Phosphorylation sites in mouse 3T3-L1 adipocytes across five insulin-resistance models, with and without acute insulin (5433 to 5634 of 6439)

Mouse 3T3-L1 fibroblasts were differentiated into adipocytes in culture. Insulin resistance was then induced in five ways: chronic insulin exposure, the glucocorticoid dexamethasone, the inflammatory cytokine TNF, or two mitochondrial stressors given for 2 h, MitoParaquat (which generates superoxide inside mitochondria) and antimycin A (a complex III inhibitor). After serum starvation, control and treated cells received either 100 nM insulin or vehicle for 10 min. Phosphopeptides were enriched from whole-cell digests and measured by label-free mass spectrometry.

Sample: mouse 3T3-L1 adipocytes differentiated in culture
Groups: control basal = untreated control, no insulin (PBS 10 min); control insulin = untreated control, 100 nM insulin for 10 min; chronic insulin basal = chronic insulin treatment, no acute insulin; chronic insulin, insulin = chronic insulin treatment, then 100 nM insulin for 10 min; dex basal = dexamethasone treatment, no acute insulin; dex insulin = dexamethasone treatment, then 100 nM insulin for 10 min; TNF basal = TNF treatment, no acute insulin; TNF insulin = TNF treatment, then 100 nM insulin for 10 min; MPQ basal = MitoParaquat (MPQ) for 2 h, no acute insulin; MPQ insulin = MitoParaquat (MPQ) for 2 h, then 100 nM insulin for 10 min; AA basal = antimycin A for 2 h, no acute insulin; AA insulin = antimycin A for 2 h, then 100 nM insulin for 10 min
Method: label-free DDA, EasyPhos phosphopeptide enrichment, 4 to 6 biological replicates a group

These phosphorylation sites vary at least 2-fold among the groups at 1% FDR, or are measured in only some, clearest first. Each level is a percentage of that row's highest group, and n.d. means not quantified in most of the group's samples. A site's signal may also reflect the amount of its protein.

Gene,Site,Accession,Protein name,control basal,control insulin,chronic insulin basal,"chronic insulin, insulin",dex basal,dex insulin,TNF basal,TNF insulin,MPQ basal,MPQ insulin,AA basal,AA insulin
Rab3a,S190,P63011,Ras-related protein Rab-3A,81,54,88,100,n.d.,n.d.,n.d.,n.d.,75,76,49,45
Pnisr,S211,A2AJT4,Arginine/serine-rich protein PNISR,72,59,51,39,100,71,79,56,87,63,73,79
Tppp,T15 and/or S19,Q7TQD2,Tubulin polymerization-promoting protein,84,93,79,78,32,34,45,45,95,89,100,81
Atp5f1a,S451,Q03265,"ATP synthase F(1) complex subunit alpha, mitochondrial",91,74,53,57,100,95,49,44,68,53,51,56
Szrd1,S39,Q6NXN1,SUZ RNA-binding domain-containing,52,48,100,94,55,39,57,49,67,51,79,60
Szt2,S722,A2A9C3,KICSTOR complex protein SZT2,100,89,47,50,55,59,55,56,81,71,79,81
Prrc2b,S555,Q7TPM1,Protein PRRC2B,50,66,53,57,61,70,92,100,50,89,52,61
Znf703,S257,P0CL69,Zinc finger protein 703,80,74,100,98,64,51,54,45,95,87,86,75
Slc9a6,S693,A1L3P4,Sodium/hydrogen exchanger 6,58,46,100,48,47,31,33,56,46,47,36,60
Hcar2,S351,Q9EP66,Hydroxycarboxylic acid receptor 2,n.d.,97,n.d.,n.d.,n.d.,n.d.,n.d.,91,n.d.,100,n.d.,50
Ints1,S1320,Q6P4S8,Integrator complex subunit 1,77,100,39,32,72,82,36,61,52,65,43,78
Rufy1,S52,Q8BIJ7,RUN and FYVE domain-containing protein 1,70,100,83,79,46,86,65,86,72,96,68,80
Mical3,S1512,Q8CJ19,[F-actin]-monooxygenase MICAL3,63,82,65,67,87,99,88,87,70,100,49,56
Cacng7,Y258,P62956,Voltage-dependent calcium channel gamma-7 subunit,89,88,82,50,51,38,43,56,100,75,67,78
Crocc,S513,Q8CJ40,Rootletin,73,66,48,51,100,73,62,60,76,73,72,65
Pde4a,S685,O89084,"3',5'-cyclic-AMP phosphodiesterase 4A",80,77,100,89,44,46,87,86,61,60,67,66
Leo1,S66,Q5XJE5,RNA polymerase-associated protein LEO1,48,37,91,100,57,49,36,54,58,59,59,51
Rtn4,S155,Q99P72,Reticulon-4,n.d.,84,n.d.,n.d.,n.d.,61,48,81,n.d.,100,n.d.,52
Cluh,S1300,Q5SW19,Clustered mitochondria protein homolog,88,100,57,65,83,95,38,70,77,88,53,88
Ccdc86,S253,Q9JJ89,Coiled-coil domain-containing protein 86,58,42,54,60,100,77,98,67,58,48,73,59
Pdlim2,S137,Q8R1G6,PDZ and LIM domain protein 2,51,n.d.,57,29,n.d.,12,59,32,50,n.d.,100,n.d.
Ncoa3,S720,O09000,Nuclear receptor coactivator 3,50,55,53,50,57,47,100,91,52,51,61,52
Tp53bp1,S382,P70399,TP53-binding protein 1,89,84,90,90,36,38,62,67,71,91,96,100
Baz1b,S706 and/or S709,Q9Z277,Tyrosine-protein kinase BAZ1B,99,89,60,48,76,68,58,67,89,70,100,90
Micall1,T653,Q8BGT6,MICAL-like protein 1,n.d.,n.d.,46,n.d.,n.d.,n.d.,99,100,n.d.,n.d.,46,n.d.
Usp10,S208,P52479,Ubiquitin carboxyl-terminal hydrolase 10,100,63,95,67,72,45,80,64,77,58,88,61
Ufd1,S299,P70362,Ubiquitin recognition factor in ER-associated degradation protein 1,85,67,64,53,100,68,93,75,67,48,96,81
Eppk1,S2606,Q8R0W0,Epiplakin,97,95,90,71,59,52,50,64,93,79,93,100
Sqstm1,S276,Q64337,Sequestosome-1,57,n.d.,100,n.d.,16,n.d.,15,63,54,32,15,39
Ahdc1,Y1309,Q6PAL7,Transcription factor Gibbin,47,90,56,51,59,79,62,100,61,98,50,64
Itsn1,S313,Q9Z0R4,Intersectin-1,100,69,n.d.,n.d.,87,n.d.,26,65,62,76,67,86
Tns2,S481,Q8CGB6,Tensin-2,100,86,44,43,76,77,57,73,95,75,73,77
Erbin,S928,Q80TH2,Erbin,28,27,n.d.,14,100,75,54,69,72,37,44,12
Ivns1abp,S322,Q920Q8,Influenza virus NS1A-binding protein homolog,32,46,40,13,86,19,41,n.d.,37,20,100,41
Crocc,S1463,Q8CJ40,Rootletin,41,20,100,25,21,n.d.,23,22,31,n.d.,25,15
Plec,T4037,Q9QXS1,Plectin,83,70,39,52,76,38,59,100,58,40,36,49
Pds5b,S1281,Q4VA53,Sister chromatid cohesion protein PDS5 homolog B,100,93,53,48,95,86,91,93,88,74,81,92
Chd4,S1528,Q6PDQ2,Chromodomain-helicase-DNA-binding protein 4,100,76,59,54,48,42,66,66,84,61,73,71
Arhgef2,S959,Q60875,Rho guanine nucleotide exchange factor 2,58,100,46,51,38,53,58,82,45,62,41,61
Esrra,S27,O08580,Steroid hormone receptor ERR1,100,79,n.d.,21,79,44,n.d.,n.d.,70,n.d.,58,38
Gys1,S412,Q9Z1E4,"Glycogen [starch] synthase, muscle",100,80,51,52,55,47,37,42,83,63,71,77
Rbbp6,T1469,P97868,E3 ubiquitin-protein ligase RBBP6,75,59,52,43,100,81,67,63,81,70,54,63
Sf3b1,S332,Q99NB9,Splicing factor 3B subunit 1,78,82,35,36,72,100,66,67,66,72,57,51
Son,S2147,Q9QX47,Protein SON,75,66,62,49,100,98,60,47,78,69,74,78
Prp4k,S94,Q61136,Serine/threonine-protein kinase PRP4 homolog,100,77,60,47,78,56,79,64,87,71,80,90
Gpat3,S66,Q8C0N2,Glycerol-3-phosphate acyltransferase 3,n.d.,n.d.,n.d.,n.d.,n.d.,n.d.,n.d.,n.d.,n.d.,33,n.d.,100
Ptpn14,S593,Q62130,Tyrosine-protein phosphatase non-receptor type 14,98,78,49,38,60,57,75,66,87,62,100,86
Kdm5a,S1111,Q3UXZ9,Lysine-specific demethylase 5A,100,77,43,45,79,71,60,62,91,70,67,70
Cast,S324,P51125,Calpastatin,43,78,51,71,33,51,56,79,38,100,38,55
Purg,S159,Q8R4E6,Purine-rich element-binding protein gamma,92,100,82,53,73,59,49,60,95,59,99,87
Ppp1r3b,S260,Q8C767,Protein phosphatase 1 regulatory subunit 3B,n.d.,100,n.d.,n.d.,n.d.,49,n.d.,65,n.d.,83,n.d.,46
Lsp1,S184,P19973,Lymphocyte-specific protein 1,n.d.,100,70,98,n.d.,n.d.,59,15,22,74,51,36
Mink1,S729,Q9JM52,Misshapen-like kinase 1,93,70,76,76,54,45,100,87,83,74,76,68
Prp4k,S431,Q61136,Serine/threonine-protein kinase PRP4 homolog,100,89,62,45,63,55,60,55,76,71,76,89
Cat,S21,P24270,Catalase,n.d.,63,43,n.d.,95,100,57,n.d.,55,50,62,67
Bcl9l,S1014,Q67FY2,B-cell CLL/lymphoma 9-like protein,52,76,75,99,78,100,49,77,50,89,59,71
Srrm2,S1535,Q8BTI8,Serine/arginine repetitive matrix protein 2,56,55,44,34,100,62,42,35,61,53,63,61
Arhgap22,S387,Q8BL80,Rho GTPase-activating protein 22,43,51,65,71,n.d.,26,100,56,43,86,30,40
Pdzd8,S532,B9EJ80,PDZ domain-containing protein 8,100,74,52,50,50,42,51,53,87,67,67,63
Apbb2,S336,Q9DBR4,Amyloid beta precursor protein binding family B member 2,52,45,55,37,100,58,47,44,53,48,41,47
Pde3b,S552,Q61409,"cGMP-inhibited 3',5'-cyclic phosphodiesterase 3B",n.d.,78,n.d.,31,n.d.,n.d.,n.d.,32,n.d.,43,n.d.,100
Dennd2a,S303,Q8C4S8,DENN domain-containing protein 2A,n.d.,59,n.d.,n.d.,25,100,31,39,n.d.,27,n.d.,36
Adrb3,S252,P25962,Beta-3 adrenergic receptor,n.d.,n.d.,n.d.,n.d.,33,n.d.,n.d.,45,89,n.d.,84,100
Crtc2,S434,Q3U182,CREB-regulated transcription coactivator 2,37,100,76,50,35,97,47,61,58,93,n.d.,58
Ppp1r37,S583,Q8BKR5,Protein phosphatase 1 regulatory subunit 37,100,68,50,55,81,73,68,55,88,84,99,83
Plec,S4396,Q9QXS1,Plectin,60,81,53,66,58,73,46,100,57,73,53,73
Ptpn14,T579,Q62130,Tyrosine-protein phosphatase non-receptor type 14,100,n.d.,46,49,n.d.,n.d.,36,40,89,n.d.,58,n.d.
C2cd5,S260,Q7TPS5,C2 domain-containing protein 5,69,100,44,62,42,58,39,62,60,76,51,62
Kdm6a,S769,O70546,Lysine-specific demethylase 6A,100,94,56,55,69,66,41,55,92,71,75,68
Fam110c,S350,Q8VE94,Protein FAM110C,n.d.,n.d.,91,91,100,99,82,65,54,n.d.,48,n.d.
Mavs,S152,Q8VCF0,Mitochondrial antiviral-signaling protein,n.d.,70,n.d.,n.d.,n.d.,100,n.d.,17,n.d.,43,42,51
Srsf1,S2,Q6PDM2,Serine/arginine-rich splicing factor 1,49,55,48,46,100,63,90,79,58,49,70,39
Hectd1,S1492,Q69ZR2,E3 ubiquitin-protein ligase HECTD1,100,83,55,48,80,72,55,65,75,85,88,87
Ctnnb1,S552,Q02248,Catenin beta-1,97,88,48,43,65,59,82,100,84,81,72,82
R3hdm1,S142,E9Q9Q2,R3H domain containing 1,74,70,96,100,83,68,71,64,69,64,52,44
Srpk1,S51,O70551,SRSF protein kinase 1,74,65,100,81,47,38,39,60,65,56,64,65
Fam193a,S1151,Q8CGI1,Protein FAM193A,76,56,n.d.,100,n.d.,57,82,59,95,66,34,58
Ralgapa2,S819,A3KGS3,Ral GTPase-activating protein subunit alpha-2,100,87,46,42,95,99,65,75,94,79,90,94
Cnot2,S169,Q8C5L3,CCR4-NOT transcription complex subunit 2,32,n.d.,82,100,n.d.,39,37,20,40,19,17,33
Irs1,S620,P35569,Insulin receptor substrate 1,78,n.d.,n.d.,100,n.d.,n.d.,31,n.d.,48,n.d.,n.d.,n.d.
Esyt2,S669,Q3TZZ7,Extended synaptotagmin-2,86,48,24,12,n.d.,n.d.,n.d.,75,100,52,n.d.,n.d.
Kank1,S887,E9Q238,KN motif and ankyrin repeat domains 1,71,47,66,51,67,56,62,36,67,46,100,96
Ppip5k1,T958,A2ARP1,Inositol hexakisphosphate and diphosphoinositol-pentakisphosphate kinase 1,90,100,39,41,45,47,51,62,75,79,73,91
Fam53a,S119,E9PV82,Protein FAM53A,53,39,64,67,100,47,70,48,69,62,73,70
Ola1,T389,Q9CZ30,Obg-like ATPase 1,90,72,69,58,n.d.,n.d.,59,42,71,47,100,100
Vapa,T170,Q9WV55,Vesicle-associated membrane protein-associated protein A,n.d.,n.d.,n.d.,n.d.,51,74,n.d.,n.d.,n.d.,42,98,100
Mta1,S449,Q8K4B0,Metastasis-associated protein MTA1,100,95,51,50,50,50,75,72,87,78,84,81
Eif3c,S15,Q8R1B4,Eukaryotic translation initiation factor 3 subunit C,91,63,25,n.d.,n.d.,n.d.,80,100,51,n.d.,90,21
Pls3,S293,Q99K51,Plastin-3,n.d.,45,100,86,52,61,38,38,57,37,39,42
Sntb2,S375,Q61235,Beta-2-syntrophin,57,100,60,66,38,68,62,71,51,88,45,69
Phldb2,S510,Q8K1N2,Pleckstrin homology-like domain family B member 2,74,73,75,66,39,68,95,100,68,76,70,70
Zdhhc8,S672,Q5Y5T5,Palmitoyltransferase ZDHHC8,81,60,72,63,50,45,100,82,89,53,72,61
Sh3rf1,T747,Q69ZI1,E3 ubiquitin-protein ligase SH3RF1,91,39,93,n.d.,100,41,38,67,96,48,n.d.,67
Ndrg3,S374,Q9QYF9,Protein NDRG3,48,50,100,88,37,32,65,51,38,45,34,49
Akt2,Y475,Q60823,RAC-beta serine/threonine-protein kinase,n.d.,38,n.d.,n.d.,n.d.,100,n.d.,41,n.d.,86,n.d.,69
Clns1a,S196,Q61189,Methylosome subunit pICln,n.d.,n.d.,n.d.,n.d.,n.d.,100,n.d.,32,n.d.,37,n.d.,n.d.
Tenm4,S150,Q3UHK6,Teneurin-4,97,82,76,70,n.d.,n.d.,60,49,83,95,99,100
Arhgef17,S389,Q80U35,Rho guanine nucleotide exchange factor 17,31,33,n.d.,100,34,69,45,55,n.d.,97,40,n.d.
Prrc2a,S764,Q7TSC1,Protein PRRC2A,47,77,66,64,66,100,74,82,62,95,50,62
Mideas,S693,E9Q2I4,Mitotic deacetylase associated SANT domain protein,38,100,42,95,n.d.,82,21,65,n.d.,67,n.d.,57
Pja2,S392,Q80U04,E3 ubiquitin-protein ligase Praja-2,n.d.,68,n.d.,n.d.,n.d.,100,n.d.,80,n.d.,100,n.d.,48
Insr,S1340,P15208,Insulin receptor,56,44,38,70,74,100,53,33,44,66,86,59
Ralgapa2,S820,A3KGS3,Ral GTPase-activating protein subunit alpha-2,100,87,46,42,95,99,65,76,94,79,90,95
Bnip3l,S64,Q9Z2F7,BCL2/adenovirus E1B 19 kDa protein-interacting protein 3-like,44,34,52,52,100,93,56,53,53,57,99,88
Erbin,S849,Q80TH2,Erbin,52,50,65,65,74,64,100,83,54,48,54,49
Grb10,S104,Q60760,Growth factor receptor-bound protein 10,n.d.,n.d.,n.d.,100,n.d.,95,n.d.,61,26,60,n.d.,n.d.
Aaas,S495,P58742,Aladin,100,86,44,45,66,63,57,62,86,74,82,89
Srcap,S579,A0A087WQ44,Snf2-related CREBBP activator protein,100,38,57,65,66,n.d.,63,47,96,37,87,67
Crocc,S407,Q8CJ40,Rootletin,76,69,37,54,85,48,40,65,88,85,100,81
Med1,S664,Q925J9,Mediator of RNA polymerase II transcription subunit 1,70,67,72,42,100,97,51,53,56,63,40,35
Fxr1,S507,Q61584,RNA-binding protein FXR1,49,14,77,67,n.d.,100,n.d.,93,34,23,n.d.,55
Mdm1,S677 and/or S680,Q9D067,Nuclear protein MDM1,66,71,74,33,100,93,79,70,77,82,67,84
Dgat1,S20,Q9Z2A7,Diacylglycerol O-acyltransferase 1,99,100,53,39,48,53,37,57,72,56,46,57
Caskin2,S719 and/or S724,Q8VHK1,Caskin-2,n.d.,77,n.d.,100,n.d.,n.d.,45,43,47,50,n.d.,54
Cobll1,S366,Q3UMF0,Cordon-bleu protein-like 1,42,54,71,92,68,100,38,35,36,39,37,42
Usp10,S223,P52479,Ubiquitin carboxyl-terminal hydrolase 10,n.d.,100,n.d.,n.d.,n.d.,89,n.d.,56,n.d.,78,n.d.,47
Cdk16,S138,Q04735,Cyclin-dependent kinase 16,99,98,57,73,78,89,85,100,81,81,45,57
Brd8,S284,Q8R3B7,Bromodomain-containing protein 8,40,55,38,n.d.,75,100,50,53,32,55,26,56
Slain2,S434,Q8CI08,SLAIN motif-containing protein 2,84,59,50,76,65,52,35,48,100,85,90,59
Bod1l,S795,E9Q6J5,Biorientation of chromosomes in cell division protein 1-like 1,n.d.,39,n.d.,n.d.,n.d.,100,n.d.,39,n.d.,64,n.d.,49
Mlxipl,S20,Q99MZ3,Carbohydrate-responsive element-binding protein,22,n.d.,n.d.,n.d.,100,92,26,33,21,23,42,32
Igf2r,S2471,Q07113,Cation-independent mannose-6-phosphate receptor,84,77,76,62,77,100,53,68,71,60,49,55
Srrm2,S1537,Q8BTI8,Serine/arginine repetitive matrix protein 2,63,57,47,37,100,66,45,38,64,58,67,64
Nfia,T367,Q02780,Nuclear factor 1 A-type,84,95,69,60,96,100,39,47,64,77,64,46
Nifk,S205,Q91VE6,MKI67 FHA domain-interacting nucleolar phosphoprotein,n.d.,98,n.d.,n.d.,n.d.,100,n.d.,58,n.d.,47,n.d.,61
Fam117a,S67,Q7TNF9,Protein FAM117A,69,41,41,36,100,90,50,49,75,66,74,66
Ccdc6,S412,D3YZP9,Coiled-coil domain-containing protein 6,n.d.,n.d.,n.d.,92,n.d.,n.d.,n.d.,n.d.,100,32,n.d.,n.d.
Trim24,S665 and/or S668,Q64127,Transcription intermediary factor 1-alpha,55,21,70,15,37,49,n.d.,n.d.,n.d.,20,56,100
Slc7a6os,S156,Q7TPE5,Probable RNA polymerase II nuclear localization protein SLC7A6OS,43,41,47,34,100,65,65,59,66,51,55,45
Ap3d1,S784,O54774,AP-3 complex subunit delta-1,100,88,69,51,48,46,68,67,92,64,79,77
Tns1,S509,E9Q0S6,Tensin-1,63,72,48,60,98,100,37,39,53,65,65,66
Pds5b,S1381,Q4VA53,Sister chromatid cohesion protein PDS5 homolog B,94,86,53,48,100,77,86,80,86,68,82,88
Atat1,S315,Q8K341,Alpha-tubulin N-acetyltransferase 1,100,49,70,76,n.d.,n.d.,87,53,88,61,68,50
Brwd1,S1830,Q921C3,Bromodomain and WD repeat-containing protein 1,58,54,65,34,100,74,69,67,61,62,58,66
Srrm2,S775,Q8BTI8,Serine/arginine repetitive matrix protein 2,61,64,48,36,100,91,43,53,61,62,60,83
Htt,S398 and/or S411,P42859,Huntingtin,92,100,67,52,56,49,52,68,89,80,75,85
Faf1,S581,P54731,FAS-associated factor 1,91,77,n.d.,43,86,100,65,55,78,74,80,78
Vim,S459,P20152,Vimentin,53,53,79,76,77,71,100,93,67,65,61,42
Apc,S2260,Q61315,Adenomatous polyposis coli protein,64,56,94,100,51,40,79,69,64,68,75,63
Sipa1l2,S384,Q80TE4,Signal-induced proliferation-associated 1-like protein 2,100,68,75,76,n.d.,n.d.,52,46,79,53,69,58
Vcp,S284,Q01853,Transitional endoplasmic reticulum ATPase,79,80,100,97,49,45,47,52,78,72,85,74
Prpf38b,S5,Q80SY5,Pre-mRNA-splicing factor 38B,83,77,n.d.,48,91,79,45,67,100,63,72,76
Arhgef6,S679,Q8K4I3,Rho guanine nucleotide exchange factor 6,98,60,91,53,76,65,92,42,100,49,85,59
Cpsf7,T49,Q8BTV2,Cleavage and polyadenylation specificity factor subunit 7,n.d.,89,51,81,39,39,56,n.d.,100,88,85,90
Bnip3,S79,O55003,BCL2/adenovirus E1B 19 kDa protein-interacting protein 3,53,52,80,100,81,79,52,42,64,74,58,59
Trak1,Y206,Q6PD31,Trafficking kinesin-binding protein 1,12,24,100,30,n.d.,n.d.,13,14,18,27,n.d.,n.d.
Adam17,S773,Q9Z0F8,Disintegrin and metalloproteinase domain-containing protein 17,58,52,70,68,45,43,100,91,72,63,49,59
Habp4,S108,Q9JKS5,Intracellular hyaluronan-binding protein 4,60,79,63,68,41,55,65,70,68,100,72,73
Cybc1,S168,Q3TYS2,Cytochrome b-245 chaperone 1,88,74,54,43,62,53,88,100,71,55,68,69
Frs2,T138,Q8C180,Fibroblast growth factor receptor substrate 2,n.d.,100,n.d.,79,n.d.,57,18,39,n.d.,96,n.d.,55
Tubb5,T55,P99024,Tubulin beta-5 chain,36,42,39,100,39,57,62,63,37,99,40,34
Rif1,S2084,Q6PR54,Telomere-associated protein RIF1,90,71,48,73,100,81,n.d.,n.d.,35,78,100,69
Radil,S235,Q69Z89,Ras-associating and dilute domain-containing protein,100,90,56,60,47,48,54,62,86,72,77,84
Slc4a4,S1034,O88343,Electrogenic sodium bicarbonate cotransporter 1,76,62,63,42,51,36,n.d.,n.d.,68,54,100,92
Trappc6a,S33,Q78XR0,Trafficking protein particle complex subunit 6A,40,53,65,78,75,74,100,73,47,55,48,38
Bltp1,S1355,A2AAE1,Bridge-like lipid transfer protein family member 1,67,95,56,63,48,100,48,73,61,84,54,76
F11r,T286,O88792,Junctional adhesion molecule A,9,20,11,n.d.,100,32,32,21,23,65,17,n.d.
Pds5b,S1356,Q4VA53,Sister chromatid cohesion protein PDS5 homolog B,86,78,55,46,100,79,74,63,78,67,73,82
Rbfox2,T65,Q8BP71,RNA binding protein fox-1 homolog 2,n.d.,74,n.d.,n.d.,n.d.,100,n.d.,51,n.d.,75,n.d.,n.d.
Svil,S1045,Q8K4L3,Supervillin,95,60,69,92,100,85,49,37,47,38,45,40
Sipa1l2,S380,Q80TE4,Signal-induced proliferation-associated 1-like protein 2,84,68,100,91,37,53,59,n.d.,81,60,69,n.d.
Stard3nl,S193,Q9DCI3,STARD3 N-terminal-like protein,93,73,51,34,100,73,76,82,93,55,91,92
Tbc1d2b,S959,Q3U0J8,TBC1 domain family member 2B,84,87,51,48,49,48,78,100,81,68,80,83
Dcp1a,T420,Q91YD3,mRNA-decapping enzyme 1A,78,69,47,53,100,87,73,49,70,60,53,51
Nadk2,T171,Q8C5H8,"NAD kinase 2, mitochondrial",67,69,52,46,95,100,45,43,45,57,66,55
Strip2,S339,Q8C9H6,Striatin-interacting proteins 2,n.d.,n.d.,76,23,71,49,40,n.d.,100,n.d.,97,n.d.
Tacc1,S401,Q6Y685,Transforming acidic coiled-coil-containing protein 1,61,46,62,75,91,75,100,78,62,64,64,57
Trip12,S1020,G5E870,E3 ubiquitin-protein ligase TRIP12,66,100,55,39,40,49,41,44,54,55,39,59
Sipa1l2,S1082,Q80TE4,Signal-induced proliferation-associated 1-like protein 2,100,64,81,93,55,49,64,70,79,66,64,69
Pck2,S304,Q8BH04,"Phosphoenolpyruvate carboxykinase [GTP], mitochondrial",76,74,82,72,85,100,54,50,70,61,69,65
Zc3hc1,S409,Q80YV2,Zinc finger C3HC-type protein 1,39,n.d.,87,29,100,16,54,29,78,n.d.,42,n.d.
Ahnak,S5099,E9Q616,AHNAK nucleoprotein,67,49,97,100,45,43,93,63,95,68,77,68
Hnrnpul2,S653,Q00PI9,Heterogeneous nuclear ribonucleoprotein U-like protein 2,73,81,77,83,99,100,51,49,79,74,63,68
Mdc1,T444,Q5PSV9,Mediator of DNA damage checkpoint protein 1,41,45,46,59,74,57,94,100,58,50,57,48
Kmt2c,S1915,Q8BRH4,Histone-lysine N-methyltransferase 2C,n.d.,39,n.d.,n.d.,n.d.,100,n.d.,51,n.d.,n.d.,n.d.,n.d.
Gigyf1,S540,Q99MR1,GRB10-interacting GYF protein 1,77,74,56,48,100,88,66,61,79,60,73,59
Phf10,S21,Q9D8M7,PHD finger protein 10,n.d.,45,75,100,43,48,n.d.,58,50,55,n.d.,57
Gys1,S645,Q9Z1E4,"Glycogen [starch] synthase, muscle",100,80,51,60,69,45,42,43,71,58,69,66
Tax1bp1,S693,Q3UKC1,Tax1-binding protein 1 homolog,40,55,61,40,85,47,63,35,54,38,91,100
Efr3a,S220,Q8BG67,Protein EFR3 homolog A,n.d.,100,n.d.,n.d.,n.d.,n.d.,n.d.,45,n.d.,n.d.,n.d.,n.d.
Foxk1,Y451 and/or S452,P42128,Forkhead box protein K1,n.d.,41,n.d.,n.d.,100,n.d.,78,n.d.,93,43,80,60
Gng12,S7,Q9DAS9,Guanine nucleotide-binding protein G(I)/G(S)/G(O) subunit gamma-12,47,48,61,73,67,52,100,89,55,50,69,58
Coro7,S462,Q9D2V7,Coronin-7,n.d.,n.d.,29,14,65,n.d.,74,90,100,89,n.d.,n.d.
Rtn4,S344,Q99P72,Reticulon-4,45,69,63,80,39,37,89,100,43,50,69,68
Bnip3l,S90,Q9Z2F7,BCL2/adenovirus E1B 19 kDa protein-interacting protein 3-like,47,n.d.,63,19,n.d.,100,25,20,33,76,43,49
Bclaf1,T400,Q8K019,Bcl-2-associated transcription factor 1,59,42,60,59,100,82,60,56,63,62,82,72
Smpd4,S749,Q6ZPR5,Sphingomyelin phosphodiesterase 4,81,96,n.d.,n.d.,44,82,35,58,55,100,41,67
Sptbn1,S2337,Q62261,"Spectrin beta chain, non-erythrocytic 1",n.d.,n.d.,100,97,47,36,n.d.,n.d.,n.d.,n.d.,n.d.,n.d.
Srrm2,S248,Q8BTI8,Serine/arginine repetitive matrix protein 2,90,74,69,34,100,84,63,45,80,77,81,96
Phldb2,S534,Q8K1N2,Pleckstrin homology-like domain family B member 2,n.d.,n.d.,76,99,41,n.d.,n.d.,100,70,n.d.,52,77
Golga2,S978,Q921M4,Golgin subfamily A member 2,69,60,83,80,60,49,44,36,71,69,100,71
Ints3,S500,Q7TPD0,Integrator complex subunit 3,100,70,40,42,76,78,43,50,77,61,68,64
Lzts2,S301,Q91YU6,Leucine zipper putative tumor suppressor 2,56,n.d.,100,91,49,n.d.,31,47,n.d.,n.d.,28,10
Ptpn12,S555,P35831,Tyrosine-protein phosphatase non-receptor type 12,52,52,75,81,40,46,93,100,51,n.d.,58,83
Rtn4,S686,Q99P72,Reticulon-4,n.d.,27,99,100,n.d.,24,92,n.d.,43,47,n.d.,n.d.
Setd1b,S1682,Q8CFT2,Histone-lysine N-methyltransferase SETD1B,80,100,59,38,79,89,68,82,92,95,68,92
Clint1,Y301,Q99KN9,Clathrin interactor 1,34,39,100,88,42,41,42,43,44,41,57,47
Col6a3,S1780,E9PWQ3,Collagen alpha-3(VI) chain,86,84,90,90,44,36,45,78,95,100,91,85
Srrm2,S2656,Q8BTI8,Serine/arginine repetitive matrix protein 2,69,47,95,91,89,65,100,76,84,59,80,69
Nipbl,T2661 and/or S2666,Q6KCD5,Nipped-B-like protein,95,99,45,41,61,75,55,61,88,75,84,100
Atrx,S1041,Q61687,Transcriptional regulator ATRX,85,70,54,36,94,73,100,82,78,70,80,88
Ncaph2,S231,Q8BSP2,Condensin-2 complex subunit H2,69,35,79,83,98,46,100,46,80,38,91,60